Polar metabolites (positive-mode LC-MS) in mouse tumor interstitial fluid from lung and pancreatic tumors, and plasma

Tumor interstitial fluid, the extracellular fluid that bathes tumor cells, was collected from freshly dissected mouse tumors by brief low-speed centrifugation over a nylon filter, and blood plasma was taken by cardiac puncture. Absolute concentrations of polar metabolites were measured against chemical and stable-isotope standards. The tumors were subcutaneous transplants of Kras/p53 (KP) lung adenocarcinoma, with or without loss of Keap1 (KPK), which activates the NRF2 antioxidant program, and pancreatic ductal adenocarcinoma grown either in the pancreas or subcutaneously. The plasma came from mice bearing pancreatic tumors.

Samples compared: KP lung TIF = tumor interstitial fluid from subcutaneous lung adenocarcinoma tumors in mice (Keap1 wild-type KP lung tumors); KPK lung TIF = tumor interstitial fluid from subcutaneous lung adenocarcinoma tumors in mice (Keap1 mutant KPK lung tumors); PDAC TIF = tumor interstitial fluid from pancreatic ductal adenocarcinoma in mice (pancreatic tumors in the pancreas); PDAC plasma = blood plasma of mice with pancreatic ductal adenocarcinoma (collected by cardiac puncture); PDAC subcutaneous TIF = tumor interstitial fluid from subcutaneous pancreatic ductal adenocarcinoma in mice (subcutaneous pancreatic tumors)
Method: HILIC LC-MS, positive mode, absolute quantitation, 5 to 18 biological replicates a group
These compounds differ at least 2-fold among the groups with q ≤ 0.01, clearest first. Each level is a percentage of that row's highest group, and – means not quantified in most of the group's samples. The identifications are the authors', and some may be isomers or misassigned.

Phosphocholine — KP lung TIF = 100, KPK lung TIF = 69, PDAC TIF = 54, PDAC plasma = 3, PDAC subcutaneous TIF = 36
Urocanic acid — KP lung TIF = 9, KPK lung TIF = 10, PDAC TIF = <1, PDAC plasma = <1, PDAC subcutaneous TIF = 100
Arginine — KP lung TIF = 6, KPK lung TIF = 19, PDAC TIF = <1, PDAC plasma = 100, PDAC subcutaneous TIF = 93
Glycerophosphocholine — KP lung TIF = 100, KPK lung TIF = 48, PDAC TIF = 38, PDAC plasma = 3, PDAC subcutaneous TIF = 23
Hypotaurine — KP lung TIF = 96, KPK lung TIF = 100, PDAC TIF = 46, PDAC plasma = 6, PDAC subcutaneous TIF = 96
Nicotinamide — KP lung TIF = 100, KPK lung TIF = 62, PDAC TIF = 40, PDAC plasma = 7, PDAC subcutaneous TIF = 31
Phosphocreatine — KP lung TIF = 100, KPK lung TIF = 41, PDAC TIF = 51, PDAC plasma = 5, PDAC subcutaneous TIF = 17
Inosine — KP lung TIF = 100, KPK lung TIF = 41, PDAC TIF = 36, PDAC plasma = 3, PDAC subcutaneous TIF = 8
Glutathione disulfide — KP lung TIF = 71, KPK lung TIF = 100, PDAC TIF = 36, PDAC plasma = 5, PDAC subcutaneous TIF = 25
Deoxycytidine — KP lung TIF = 8, KPK lung TIF = 6, PDAC TIF = 7, PDAC plasma = 7, PDAC subcutaneous TIF = 100
Glycine — KP lung TIF = 75, KPK lung TIF = 86, PDAC TIF = 57, PDAC plasma = 9, PDAC subcutaneous TIF = 100
Cytidine — KP lung TIF = 100, KPK lung TIF = 43, PDAC TIF = 34, PDAC plasma = 11, PDAC subcutaneous TIF = 80
Biotin — KP lung TIF = <1, KPK lung TIF = 1, PDAC TIF = 99, PDAC plasma = 7, PDAC subcutaneous TIF = 100
Serine — KP lung TIF = 59, KPK lung TIF = 48, PDAC TIF = 40, PDAC plasma = 6, PDAC subcutaneous TIF = 100
Riboflavin — KP lung TIF = 1, KPK lung TIF = 1, PDAC TIF = 99, PDAC plasma = 1, PDAC subcutaneous TIF = 100
Guanidoacetic acid — KP lung TIF = 88, KPK lung TIF = 100, PDAC TIF = 41, PDAC plasma = 6, PDAC subcutaneous TIF = 11
Choline — KP lung TIF = 100, KPK lung TIF = 60, PDAC TIF = 95, PDAC plasma = 16, PDAC subcutaneous TIF = 69
Cystathionine — KP lung TIF = 20, KPK lung TIF = 19, PDAC TIF = 18, PDAC plasma = 4, PDAC subcutaneous TIF = 100
Hypoxanthine — KP lung TIF = 100, KPK lung TIF = 46, PDAC TIF = 52, PDAC plasma = 6, PDAC subcutaneous TIF = 17
Dimethylarginine — KP lung TIF = 9, KPK lung TIF = 9, PDAC TIF = 77, PDAC plasma = 35, PDAC subcutaneous TIF = 100
Proline — KP lung TIF = 100, KPK lung TIF = 93, PDAC TIF = 47, PDAC plasma = 27, PDAC subcutaneous TIF = 66
Carnosine — KP lung TIF = 37, KPK lung TIF = 46, PDAC TIF = 12, PDAC plasma = 12, PDAC subcutaneous TIF = 100
Glycerol 3-phosphate — KP lung TIF = 100, KPK lung TIF = 55, PDAC TIF = 66, PDAC plasma = 18, PDAC subcutaneous TIF = 30
Tryptophan — KP lung TIF = 73, KPK lung TIF = 92, PDAC TIF = 25, PDAC plasma = 73, PDAC subcutaneous TIF = 100
Sarcosine — KP lung TIF = 25, KPK lung TIF = 30, PDAC TIF = 31, PDAC plasma = 100, PDAC subcutaneous TIF = 27
S-Adenosylhomocysteine — KP lung TIF = 100, KPK lung TIF = 47, PDAC TIF = 19, PDAC plasma = 11, PDAC subcutaneous TIF = 25
Kynurenine — KP lung TIF = 64, KPK lung TIF = 37, PDAC TIF = 12, PDAC plasma = 69, PDAC subcutaneous TIF = 100
Methionine sulfoxide — KP lung TIF = 100, KPK lung TIF = 84, PDAC TIF = 34, PDAC plasma = 46, PDAC subcutaneous TIF = 64
N-Acetylglutamic acid — KP lung TIF = 100, KPK lung TIF = 77, PDAC TIF = 30, PDAC plasma = 47, PDAC subcutaneous TIF = 68
Cystine — KP lung TIF = 29, KPK lung TIF = 34, PDAC TIF = 28, PDAC plasma = 73, PDAC subcutaneous TIF = 100
Aminoadipic acid — KP lung TIF = 100, KPK lung TIF = 89, PDAC TIF = 46, PDAC plasma = 30, PDAC subcutaneous TIF = 80
Pantothenic acid — KP lung TIF = 37, KPK lung TIF = 32, PDAC TIF = 63, PDAC plasma = 100, PDAC subcutaneous TIF = 91
GABA — KP lung TIF = 51, KPK lung TIF = 28, PDAC TIF = 100, PDAC plasma = 40, PDAC subcutaneous TIF = 50
Carnitine — KP lung TIF = 100, KPK lung TIF = 89, PDAC TIF = 61, PDAC plasma = 42, PDAC subcutaneous TIF = 71
Tyrosine — KP lung TIF = 97, KPK lung TIF = 87, PDAC TIF = 37, PDAC plasma = 53, PDAC subcutaneous TIF = 100
Indolelactic acid — KP lung TIF = 24, KPK lung TIF = 25, PDAC TIF = 66, PDAC plasma = 58, PDAC subcutaneous TIF = 100
Pipecolic acid — KP lung TIF = 100, KPK lung TIF = 88, PDAC TIF = 59, PDAC plasma = 47, PDAC subcutaneous TIF = 38
Lysine — KP lung TIF = 98, KPK lung TIF = 100, PDAC TIF = 47, PDAC plasma = 64, PDAC subcutaneous TIF = 63
CAR 2:0 — KP lung TIF = 100, KPK lung TIF = 80, PDAC TIF = 54, PDAC plasma = 57, PDAC subcutaneous TIF = 42
Asparagine — KP lung TIF = 76, KPK lung TIF = 68, PDAC TIF = 55, PDAC plasma = 50, PDAC subcutaneous TIF = 100
Ornithine — KP lung TIF = 52, KPK lung TIF = 48, PDAC TIF = 50, PDAC plasma = 44, PDAC subcutaneous TIF = 100

Arginine is nearly depleted in interstitial fluid from pancreatic tumors growing in the pancreas, at about 1% of its plasma level, but not in subcutaneous pancreatic tumors. Intracellular metabolites such as phosphocholine, glycerophosphocholine, phosphocreatine and inosine are far higher in interstitial fluid than in plasma, partly because the centrifugal isolation may also collect material released from cells. Riboflavin and biotin are high in both pancreatic tumor fluids but low in lung tumor fluid and in plasma, which may reflect differences in model or diet rather than tumor biology.